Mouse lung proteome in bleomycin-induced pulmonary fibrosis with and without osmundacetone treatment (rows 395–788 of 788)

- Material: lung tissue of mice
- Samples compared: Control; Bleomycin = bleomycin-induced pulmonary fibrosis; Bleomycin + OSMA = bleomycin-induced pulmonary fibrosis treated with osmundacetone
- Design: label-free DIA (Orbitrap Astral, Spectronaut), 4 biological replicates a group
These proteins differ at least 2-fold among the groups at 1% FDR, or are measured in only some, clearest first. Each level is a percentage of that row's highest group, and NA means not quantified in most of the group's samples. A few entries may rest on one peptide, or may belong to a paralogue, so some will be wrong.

symbol	protein	Control	Bleomycin	Bleomycin + OSMA
Il3ra	Interleukin-3 receptor subunit alpha	37	100	45
Slc44a3	Choline transporter-like protein 3	100	43	83
Ushbp1	Harmonin-binding protein USHBP1	100	39	62
Cldn7	Claudin-7	100	43	71
Scube2	Signal peptide, CUB and EGF-like domain-containing protein 2	100	30	85
Sorbs3	Vinexin	100	40	59
Gstt3	Glutathione S-transferase theta-3	100	44	86
Cfb	Complement factor B	44	100	76
Plod1	Procollagen-lysine,2-oxoglutarate 5-dioxygenase 1	43	100	54
Rxylt1	Ribitol-5-phosphate xylosyltransferase 1	40	100	61
Pgam5	Serine/threonine-protein phosphatase PGAM5, mitochondrial	39	100	61
Efnb1	Ephrin-B1	100	43	77
Ces1d	Carboxylesterase 1D	100	48	81
Jchain	Immunoglobulin J chain	27	57	100
Rdh10	Retinol dehydrogenase 10	100	45	83
Mthfd2	Bifunctional methylenetetrahydrofolate dehydrogenase/cyclohydrolase, mitochondrial	33	100	37
Pon1	Serum paraoxonase/arylesterase 1	100	40	56
Dsp	Desmoplakin	100	44	90
Lrrc59	Leucine-rich repeat-containing protein 59	46	100	64
Ca4	Carbonic anhydrase 4	100	39	59
Hic2	Hypermethylated in cancer 2 protein	33	100	75
Kdr	Vascular endothelial growth factor receptor 2	100	44	71
Atp6v0d2	V-type proton ATPase subunit d 2	33	100	77
Mup3	Major urinary protein 3	100	27	92
Dpep2	Dipeptidase 2	37	100	62
Ablim3	Actin-binding LIM protein 3	100	39	81
Sema7a	Semaphorin-7A	38	100	49
Ifit1	Antiviral innate immune response effector IFIT1	36	100	74
Fcgr4	Low affinity immunoglobulin gamma Fc region receptor III-A	37	100	61
Cd63	CD63 antigen	40	100	68
Tecpr1	Tectonin beta-propeller repeat-containing protein 1	100	47	76
Reps2	RalBP1-associated Eps domain-containing protein 2	100	39	58
Cd44	CD44 antigen	40	100	57
Chaf1b	Chromatin assembly factor 1 subunit B	NA	100	32
Ttyh2	Protein tweety homolog 2	58	100	36
Basp1	Brain acid soluble protein 1	38	100	68
Sftpa1	Pulmonary surfactant-associated protein A	100	46	86
Marcksl1	MARCKS-related protein	37	100	55
Oas1a	2'-5'-oligoadenylate synthase 1A	37	100	75
Cdc42se2	CDC42 small effector protein 2	100	41	71
Slc39a4	Zinc transporter ZIP4	100	36	69
Rnf149	E3 ubiquitin-protein ligase RNF149	32	100	41
Fads1	Acyl-CoA (8-3)-desaturase	39	100	60
Tmlhe	Trimethyllysine dioxygenase, mitochondrial	43	100	51
Clec10a	C-type lectin domain family 10 member A	39	100	59
Tacc2	Transforming acidic coiled-coil-containing protein 2	100	44	61
Nebl	LIM zinc-binding domain-containing Nebulette	100	37	59
Vcan	Versican core protein	39	100	50
Oas3	2'-5'-oligoadenylate synthase 3	37	100	56
Hpx	Hemopexin	42	100	64
Prx	Periaxin	100	45	61
Steap4	Metalloreductase STEAP4	41	100	84
Myo5a	Unconventional myosin-Va	43	100	75
Myct1	Myc target protein 1	100	36	69
Dock4	Dedicator of cytokinesis protein 4	100	48	74
Gpx8	Probable glutathione peroxidase 8	43	100	61
Nherf2	Na(+)/H(+) exchange regulatory cofactor NHE-RF2	100	44	64
Psat1	Phosphoserine aminotransferase	45	100	61
Tmem106a	Transmembrane protein 106A	31	100	61
Colgalt1	Procollagen galactosyltransferase 1	45	100	68
Clec1a	C-type lectin domain family 1 member A	100	33	94
Slc7a1	High affinity cationic amino acid transporter 1	46	100	29
Relb	Transcription factor RelB	35	100	47
Cyth4	Cytohesin-4	42	100	74
Fmo2	Dimethylaniline monooxygenase [N-oxide-forming] 2	100	43	62
Prickle2	Prickle-like protein 2	100	39	72
Rhbg	Ammonium transporter Rh type B	100	34	76
Ag2	Uncharacterized protein C11orf96 homolog	48	100	59
Aldh3a1	Aldehyde dehydrogenase, dimeric NADP-preferring	100	41	79
Jup	Junction plakoglobin	100	47	82
Magi1	Membrane-associated guanylate kinase, WW and PDZ domain-containing protein 1	100	37	61
Ncf4	Neutrophil cytosol factor 4	38	100	50
Magi3	Membrane-associated guanylate kinase, WW and PDZ domain-containing protein 3	100	41	74
Mpeg1	Macrophage-expressed gene 1 protein	39	100	75
Glipr2	Golgi-associated plant pathogenesis-related protein 1	47	100	70
Rrn3	RNA polymerase I-specific transcription initiation factor RRN3	100	75	31
Sumf1	Formylglycine-generating enzyme	46	100	69
Bet1l	BET1-like protein	44	100	58
Tspan15	Tetraspanin-15	100	40	71
Kank4	KN motif and ankyrin repeat domain-containing protein 4	100	42	68
Map3k8	Mitogen-activated protein kinase kinase kinase 8	42	88	100
Aox1	Aldehyde oxidase 1	100	47	87
Atp2a3	Sarcoplasmic/endoplasmic reticulum calcium ATPase 3	100	48	88
F3	Tissue factor	50	100	37
Plekho2	Pleckstrin homology domain-containing family O member 2	49	100	68
Bok	Bcl-2-related ovarian killer protein	35	100	47
Dse	Dermatan-sulfate epimerase	37	100	51
Kit	Mast/stem cell growth factor receptor Kit	98	45	100
S100g	Protein S100-G	88	46	100
Lpcat1	Lysophosphatidylcholine acyltransferase 1	100	49	100
Cxadr	Coxsackievirus and adenovirus receptor homolog	100	42	72
Cgnl1	Cingulin-like protein 1	100	48	76
Ctps1	CTP synthase 1	42	100	70
Cd163	Scavenger receptor cysteine-rich type 1 protein M130	32	100	38
Ripk3	Receptor-interacting serine/threonine-protein kinase 3	40	100	41
Myo1f	Unconventional myosin-If	45	100	84
Snca	Alpha-synuclein	100	43	68
Dhdh	Trans-1,2-dihydrobenzene-1,2-diol dehydrogenase	100	46	73
Afap1l1	Actin filament-associated protein 1-like 1	100	48	73
Scrn3	Secernin-3	100	45	71
Mcf2l	Guanine nucleotide exchange factor DBS	100	49	77
Faah	Fatty-acid amide hydrolase 1	100	47	89
Arsg	Arylsulfatase G	40	100	51
Zbp1	Z-DNA-binding protein 1	37	100	56
Esam	Endothelial cell-selective adhesion molecule	100	50	65
Col3a1	Collagen alpha-1(III) chain	35	100	48
Sspn	Sarcospan	100	46	88
Pals1	Protein PALS1	100	44	69
Myzap	Myocardial zonula adherens protein	100	44	72
Gas7	Growth arrest-specific protein 7	42	100	53
Ugdh	UDP-glucose 6-dehydrogenase	48	100	53
Tmem176b	Transmembrane protein 176B	50	100	61
Tp53bp2	Apoptosis-stimulating of p53 protein 2	100	40	66
Tjp1	Tight junction protein 1	100	48	73
Cyp3a13	Cytochrome P450 3A13	100	38	57
Cdc42ep1	Cdc42 effector protein 1	100	50	66
Bmper	BMP-binding endothelial regulator protein	39	100	45
Cp	Ceruloplasmin	44	100	63
Limch1	LIM and calponin homology domains-containing protein 1	100	41	69
Gstm7	Glutathione S-transferase Mu 7	100	39	70
Asah2	Neutral ceramidase	41	87	100
Tmod1	Tropomodulin-1	100	42	70
Zdhhc13	Palmitoyltransferase ZDHHC13	48	100	73
Degs1	Sphingolipid delta(4)-desaturase DES1	46	100	63
Abca6	ATP-binding cassette sub-family A member 6	100	35	81
Col5a1	Collagen alpha-1(V) chain	46	100	43
Ifi203	Interferon-activable protein 203	57	35	100
Dohh	Deoxyhypusine hydroxylase	46	100	59
Ckap4	Cytoskeleton-associated protein 4	48	100	65
Mtcl1	Microtubule cross-linking factor 1	100	41	83
Dnaja4	DnaJ homolog subfamily A member 4	100	45	75
Abhd14b	Putative protein-lysine deacylase ABHD14B	100	48	77
Epn2	Epsin-2	100	41	55
Mccc2	Methylcrotonoyl-CoA carboxylase beta chain, mitochondrial	100	49	79
St3gal4	CMP-N-acetylneuraminate-beta-galactosamide-alpha-2,3-sialyltransferase 4	46	100	71
Acsl1	Long-chain-fatty-acid--CoA ligase 1	100	34	72
Capg	Macrophage-capping protein	49	100	82
Amph	Amphiphysin	100	42	59
Iigp1	Interferon-inducible GTPase 1	47	100	57
Gnao1	Guanine nucleotide-binding protein G(o) subunit alpha	100	45	60
Epcam	Epithelial cell adhesion molecule	100	48	91
Ceacam1	Cell adhesion molecule CEACAM1	100	37	66
Fkbp7	Peptidyl-prolyl cis-trans isomerase FKBP7	50	100	48
Aspa	Aspartoacylase	100	47	74
Pld4	5'-3' exonuclease PLD4	41	94	100
Pard3b	Partitioning defective 3 homolog B	100	45	71
Tmem100	Transmembrane protein 100	98	39	100
Arhgef38	Rho guanine nucleotide exchange factor 38	100	37	99
Q8WUR0	Protein C19orf12 homolog	49	100	65
Myh14	Myosin-14	100	47	78
Atp13a4	Probable cation-transporting ATPase 13A4	100	32	46
Mbtps1	Membrane-bound transcription factor site-1 protease	36	100	43
Cit	Citron Rho-interacting kinase	NA	100	42
Mst1	Hepatocyte growth factor-like protein	40	100	56
Amy1	Alpha-amylase 1	38	100	56
Scn7a	Sodium channel protein type 7 subunit alpha	100	43	88
Polr1a	DNA-directed RNA polymerase I subunit RPA1	45	100	52
Pnmt	Phenylethanolamine N-methyltransferase	100	45	73
Malt1	Mucosa-associated lymphoid tissue lymphoma translocation protein 1 homolog	46	100	67
Fahd2a	Oxaloacetate tautomerase Fahd2a, mitochondrial	100	47	77
Spata18	Mitochondria-eating protein	100	36	89
Jun	Transcription factor Jun	100	51	33
Ahsg	Alpha-2-HS-glycoprotein	47	100	73
Fads2	Acyl-CoA 6-desaturase	43	100	54
Dhrs3	Short-chain dehydrogenase/reductase 3	89	42	100
Eva1c	Protein eva-1 homolog C	100	39	47
Golm1	Golgi membrane protein 1	42	100	72
Nqo1	NAD(P)H dehydrogenase [quinone] 1	88	47	100
Tmcc2	Transmembrane and coiled-coil domains protein 2	100	47	65
Sema3c	Semaphorin-3C	100	42	63
Pdk2	[Pyruvate dehydrogenase (acetyl-transferring)] kinase isozyme 2, mitochondrial	100	38	85
Tmem204	Transmembrane protein 204	100	34	72
Efna1	Ephrin-A1	100	40	76
Glt8d1	Glycosyltransferase 8 domain-containing protein 1	42	100	43
Epha1	Ephrin type-A receptor 1	100	38	76
Alcam	CD166 antigen	100	50	71
Pcca	Propionyl-CoA carboxylase alpha chain, mitochondrial	100	49	74
Antkmt	Adenine nucleotide translocase lysine N-methyltransferase	40	100	64
Tmcc3	Transmembrane and coiled-coil domain protein 3	100	47	80
Zfp37	Zinc finger protein 37	100	84	34
Prdx6	Peroxiredoxin-6	100	49	65
Gstt1	Glutathione S-transferase theta-1	100	47	85
Slc38a2	Sodium-coupled neutral amino acid symporter 2	44	100	39
Ehd4	EH domain-containing protein 4	100	47	62
Dhcr24	Delta(24)-sterol reductase	100	50	73
Fcer1g	High affinity immunoglobulin epsilon receptor subunit gamma	40	100	51
Desi2	Deubiquitinase DESI2	39	100	58
Tlr9	Toll-like receptor 9	43	80	100
Clic5	Chloride intracellular channel protein 5	100	41	75
Mmp3	Stromelysin-1	44	100	46
Lgsn	Lengsin	100	47	40
Anxa9	Annexin A9	100	45	72
Csrp2	Cysteine and glycine-rich protein 2	56	100	46
Gab1	GRB2-associated-binding protein 1	100	47	64
Thbs4	Thrombospondin-4	34	100	96
Sftpd	Pulmonary surfactant-associated protein D	37	41	100
Tjp2	Tight junction protein 2	100	48	75
Bpgm	Bisphosphoglycerate mutase	100	44	69
Slc4a1	Band 3 anion transport protein	100	44	69
Ptrh1	Probable peptidyl-tRNA hydrolase	41	100	76
Akap5	A-kinase anchor protein 5	100	44	73
Nek5	Serine/threonine-protein kinase Nek5	43	79	100
Q91WE4	UPF0729 protein C18orf32 homolog	100	34	64
Hbb-bh1	Hemoglobin subunit beta-H1	100	40	67
Aif1l	Allograft inflammatory factor 1-like	43	100	41
Muc1	Mucin-1	74	46	100
Selenbp1	Methanethiol oxidase	100	48	70
Dmtn	Dematin	100	45	70
Ly9	T-lymphocyte surface antigen Ly-9	34	100	58
Hnmt	Histamine N-methyltransferase	100	46	91
Ankrd33b	Ankyrin repeat domain-containing protein 33B	100	39	73
Alox5ap	Arachidonate 5-lipoxygenase-activating protein	47	100	74
Atp12a	Potassium-transporting ATPase alpha chain 2	55	44	100
Ctsz	Cathepsin Z	46	100	88
Mapk12	Mitogen-activated protein kinase 12	100	49	84
Ptprm	Receptor-type tyrosine-protein phosphatase mu	100	49	77
Amt	Aminomethyltransferase, mitochondrial	100	50	76
Ppt1	Palmitoyl-protein thioesterase 1	50	100	97
Col5a2	Collagen alpha-2(V) chain	49	100	48
Plscr2	Phospholipid scramblase 2	100	42	54
Nipal3	NIPA-like protein 3	85	39	100
Spta1	Spectrin alpha chain, erythrocytic 1	100	46	73
Hk3	Hexokinase-3	44	100	58
Ces1c	Carboxylesterase 1C	40	100	84
Eif4a2	Eukaryotic initiation factor 4A-II	100	44	94
Itgam	Integrin alpha-M	44	100	52
Khdrbs3	KH domain-containing, RNA-binding, signal transduction-associated protein 3	46	100	58
Gsta4	Glutathione S-transferase A4	100	49	79
Cenpv	Centromere protein V	100	46	89
Dmd	Dystrophin	100	40	76
Pcolce	Procollagen C-endopeptidase enhancer 1	45	100	56
Rgs19	Regulator of G-protein signaling 19	47	100	73
Rtp3	Receptor-transporting protein 3	100	36	62
Arhgef28	Rho guanine nucleotide exchange factor 28	100	49	76
Etv6	Transcription factor ETV6	45	100	70
Slc7a5	Large neutral amino acids transporter small subunit 1	42	100	45
P3h4	Endoplasmic reticulum protein SC65	49	100	58
Jak3	Tyrosine-protein kinase JAK3	44	100	49
F12	Coagulation factor XII	42	100	70
Pklr	Pyruvate kinase PKLR	100	45	69
Ncf1	Neutrophil cytosol factor 1	43	100	65
Kcnab1	Voltage-gated potassium channel subunit beta-1	42	100	64
Ank1	Ankyrin-1	100	46	71
Slc43a1	Large neutral amino acids transporter small subunit 3	100	38	91
Armcx2	Armadillo repeat-containing X-linked protein 2	36	100	47
Serpinf2	Alpha-2-antiplasmin	49	100	67
Dapk2	Death-associated protein kinase 2	100	45	87
Tlcd1	TLC domain-containing protein 1	100	42	86
Tmem231	Transmembrane protein 231	100	40	84
Snx16	Sorting nexin-16	91	100	36
Tmem50b	Transmembrane protein 50B	100	49	77
Itih2	Inter-alpha-trypsin inhibitor heavy chain H2	45	100	66
Tpcn2	Two pore channel protein 2	41	100	46
Tspan9	Tetraspanin-9	100	49	84
Rasgrf2	Ras-specific guanine nucleotide-releasing factor 2	100	48	86
Tspan13	Tetraspanin-13	100	46	68
Ctsl	Procathepsin L	49	100	56
Sh3pxd2b	SH3 and PX domain-containing protein 2B	45	100	63
Apod	Apolipoprotein D	48	100	57
Pakap	PALM2-AKAP2 fusion protein	100	48	63
Ccdc80	Coiled-coil domain-containing protein 80	37	100	45
Stard8	StAR-related lipid transfer protein 8	100	44	58
Angpt2	Angiopoietin-2	88	49	100
Lgals3	Galectin-3	47	100	80
Radil	Ras-associating and dilute domain-containing protein	100	41	71
Il4r	Interleukin-4 receptor subunit alpha	46	100	57
Ccn1	CCN family member 1	68	100	40
Mdm1	Nuclear protein MDM1	100	43	82
Psap	Prosaposin	49	100	89
Serpinh1	Serpin H1	48	100	66
Ramp2	Receptor activity-modifying protein 2	100	50	59
Plac8	Placenta-specific gene 8 protein	38	100	63
S100a11	Protein S100-A11	48	100	72
S1pr1	Sphingosine 1-phosphate receptor 1	100	48	67
Ppp1r14b	Protein phosphatase 1 regulatory subunit 14B	45	100	67
Parvg	Gamma-parvin	46	100	71
Tmem163	Transmembrane protein 163	100	46	86
Fgr	Tyrosine-protein kinase Fgr	45	100	60
Clu	Clusterin	50	100	51
Ctdspl	CTD small phosphatase-like protein	100	49	65
Plvap	Plasmalemma vesicle-associated protein	100	47	64
Irf5	Interferon regulatory factor 5	43	100	64
Fkbp11	Peptidyl-prolyl cis-trans isomerase FKBP11	46	100	52
Abca8b	ABC-type organic anion transporter ABCA8B	100	47	77
Irs1	Insulin receptor substrate 1	100	42	74
Lepr	Leptin receptor	100	47	95
Sorcs2	VPS10 domain-containing receptor SorCS2	45	100	73
Fam3a	Protein FAM3A	48	100	64
Pde3a	cGMP-inhibited 3',5'-cyclic phosphodiesterase 3A	100	49	68
Neu1	Sialidase-1	46	100	75
Tgfb2	Transforming growth factor beta-2 proprotein	40	100	40
Ckmt1	Creatine kinase U-type, mitochondrial	41	93	100
Cxcl15	C-X-C motif chemokine 15	77	46	100
Pof1b	Protein POF1B	93	49	100
Yod1	Ubiquitin thioesterase OTU1	100	47	64
Chrac1	Chromatin accessibility complex protein 1	43	100	72
Vhl	von Hippel-Lindau disease tumor suppressor	45	100	42
Rflnb	Refilin-B	43	85	100
Maff	Transcription factor MafF	53	100	47
Epas1	Endothelial PAS domain-containing protein 1	100	46	99
B1ARW8	Uncharacterized protein C1orf122 homolog	45	80	100
Apbb1ip	Amyloid beta A4 precursor protein-binding family B member 1-interacting protein	49	100	69
Cd300lg	CMRF35-like molecule 9	100	39	54
Serpina3m	Serine protease inhibitor A3M	50	100	70
Glb1l	Beta-galactosidase-1-like protein	45	100	69
Hsd11b1	11-beta-hydroxysteroid dehydrogenase 1	100	47	65
Tspan11	Tetraspanin-11	100	46	83
Adamts15	A disintegrin and metalloproteinase with thrombospondin motifs 15	42	100	55
Slc4a8	Electroneutral sodium bicarbonate exchanger 1	45	100	63
Adgre5	Adhesion G protein-coupled receptor E5	100	47	81
Pnpo	Pyridoxine-5'-phosphate oxidase	100	49	67
Sptb	Spectrin beta chain, erythrocytic	100	48	77
Timp2	Metalloproteinase inhibitor 2	48	100	70
Mcm3	DNA replication licensing factor MCM3	43	100	72
Vill	Villin-like protein	47	100	64
Hdgfl3	Hepatoma-derived growth factor-related protein 3	100	47	79
Pygm	Glycogen phosphorylase, muscle form	100	50	83
Slc38a7	Sodium-coupled neutral amino acid transporter 7	45	100	85
Igsf10	Immunoglobulin superfamily member 10	45	100	45
Fanca	Fanconi anemia group A protein homolog	54	100	49
Serpina1d	Alpha-1-antitrypsin 1-4	48	100	68
Apoa4	Apolipoprotein A-IV	44	100	89
She	SH2 domain-containing adapter protein E	100	41	57
Sarg	Specifically androgen-regulated gene protein	100	45	71
Cnst	Consortin	100	43	72
H2ac4	Histone H2A type 1-B	100	46	76
Ntn4	Netrin-4	100	48	65
Tyms	Thymidylate synthase	42	100	44
Xpnpep2	Xaa-Pro aminopeptidase 2	100	47	60
Tnfaip8l2	Tumor necrosis factor alpha-induced protein 8-like protein 2	46	100	69
Stxbp6	Syntaxin-binding protein 6	100	49	68
Gpr155	Lysosomal cholesterol signaling protein	100	45	81
Rapgef5	Rap guanine nucleotide exchange factor 5	100	42	71
Tk1	Thymidine kinase, cytosolic	52	100	41
Adat3	Probable inactive tRNA-specific adenosine deaminase-like protein 3	45	100	47
Cldn3	Claudin-3	100	45	72
Cdkn1b	Cyclin-dependent kinase inhibitor 1B	100	49	92
St6galnac2	Alpha-N-acetylgalactosaminide alpha-2,6-sialyltransferase 2	61	47	100
Sap30l	Histone deacetylase complex subunit SAP30L	100	46	61
Epb42	Protein 4.2	100	49	70
Faap20	Fanconi anemia core complex-associated protein 20	95	46	100
Ext1	Exostosin-1	47	100	55
Slc43a3	Equilibrative nucleobase transporter 1	100	48	71
Gla	Alpha-galactosidase A	48	100	86
Pstpip1	Proline-serine-threonine phosphatase-interacting protein 1	45	100	81
Dhx58	ATP-dependent RNA helicase DHX58	46	100	54
Cgref1	Cell growth regulator with EF hand domain protein 1	NA	100	43
Eng	Endoglin	100	48	56
Lipg	Endothelial lipase	100	59	45
Elovl1	Very long chain fatty acid elongase 1	56	49	100
Adamtsl4	ADAMTS-like protein 4	50	100	50
Ltv1	Protein LTV1 homolog	46	100	68
Dnmt3a	DNA (cytosine-5)-methyltransferase 3A	49	100	69
Trdmt1	tRNA (cytosine(38)-C(5))-methyltransferase	51	100	46
Rnft1	E3 ubiquitin-protein ligase RNFT1	100	72	47
Arln	Sarcoplasmic/endoplasmic reticulum calcium ATPase regulator ARLN	49	100	59
Cetn3	Centrin-3	65	49	100
Slc2a1	Solute carrier family 2, facilitated glucose transporter member 1	44	100	52
Mettl21A	Protein N-lysine methyltransferase METTL21A	53	100	50
Slc35a2	UDP-galactose translocator	75	100	48
Dazap2	DAZ-associated protein 2	100	45	82
Gnl3	Guanine nucleotide-binding protein-like 3	49	100	64
Gng4	Guanine nucleotide-binding protein G(I)/G(S)/G(O) subunit gamma-4	100	47	91
Crlf1	Cytokine receptor-like factor 1	49	100	52
Rpl7	Large ribosomal subunit protein uL30	49	100	60
Slc49a4	Solute carrier family 49 member 4	46	100	99
Capn8	Calpain-8	100	47	68
Cdkn1c	Cyclin-dependent kinase inhibitor 1C	64	100	46
Plekhf1	Pleckstrin homology domain-containing family F member 1	47	100	53
Hebp1	Heme-binding protein 1	46	100	67
Apobec3	DNA dC->dU-editing enzyme APOBEC-3	48	100	73
Hopx	Homeodomain-only protein	100	50	82
Uros	Uroporphyrinogen-III synthase	100	47	76
Hs6st1	Heparan-sulfate 6-O-sulfotransferase 1	45	100	81
Muc4	Mucin-4	49	100	85
Dhrsx	Polyprenol dehydrogenase	48	100	72
Mphosph10	U3 small nucleolar ribonucleoprotein protein MPP10	47	100	75
C5ar1	C5a anaphylatoxin chemotactic receptor 1	49	100	74
Gpihbp1	Glycosylphosphatidylinositol-anchored high density lipoprotein-binding protein 1	100	53	47
Il33	Interleukin-33	86	49	100
Cldn18	Claudin-18	100	47	86
Alpl	Alkaline phosphatase, tissue-nonspecific isozyme	48	100	62
Q8BHB7	Uncharacterized protein C16orf46 homolog	49	100	96
Gstm6	Glutathione S-transferase Mu 6	100	50	70
Entpd4	Ectonucleoside triphosphate diphosphohydrolase 4	50	100	58
P4ha3	Prolyl 4-hydroxylase subunit alpha-3	47	100	50
Mcm4	DNA replication licensing factor MCM4	48	100	71
Plin2	Perilipin-2	49	100	75
Khnyn	Protein KHNYN	100	49	82
Mcm6	DNA replication licensing factor MCM6	50	100	70
Txndc11	Thioredoxin domain-containing protein 11	50	100	61
Selenop	Selenoprotein P	52	100	49
Polr1d	DNA-directed RNA polymerases I and III subunit RPAC2	49	100	54
Rpl19	Large ribosomal subunit protein eL19	50	100	76